Polar metabolites in cultured human glioblastoma cells over a time course of creatine kinase inhibition

Cultured human glioblastoma cells were left untreated or exposed to a covalent creatine kinase inhibitor for 1, 4 or 8 hours. Polar metabolites were then extracted in 80% methanol and measured by HILIC LC-MS. Creatine kinase moves phosphate between phosphocreatine and ADP, buffering ATP in cells with fluctuating energy demand. In these cells the inhibitor reduces migration and invasion while switching on glutathione and anti-ferroptosis programs.

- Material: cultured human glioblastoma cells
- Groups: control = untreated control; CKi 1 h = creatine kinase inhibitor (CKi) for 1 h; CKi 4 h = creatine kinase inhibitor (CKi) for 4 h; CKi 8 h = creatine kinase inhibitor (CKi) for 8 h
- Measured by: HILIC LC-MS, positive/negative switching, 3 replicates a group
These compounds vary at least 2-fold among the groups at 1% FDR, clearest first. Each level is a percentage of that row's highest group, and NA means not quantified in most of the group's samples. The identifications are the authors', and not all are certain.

- 6-Phosphogluconic acid  control = 6, CKi 1 h = 11, CKi 4 h = 44, CKi 8 h = 100
- Galactonic acid or Gluconic acid  control = 14, CKi 1 h = 21, CKi 4 h = 38, CKi 8 h = 100
- Cystine  control = 11, CKi 1 h = 24, CKi 4 h = 48, CKi 8 h = 100
- dCTP  control = 100, CKi 1 h = 79, CKi 4 h = 65, CKi 8 h = 20
- CDP  control = 38, CKi 1 h = 82, CKi 4 h = 100, CKi 8 h = 86

6-Phosphogluconic acid, an intermediate of the NADPH-producing oxidative pentose phosphate pathway, rises steadily and peaks at 8 hours, as does gluconic or galactonic acid. Cystine, the imported precursor of cysteine for glutathione synthesis, follows the same rising course, while dCTP declines over time. The particular glioblastoma line used is not specified.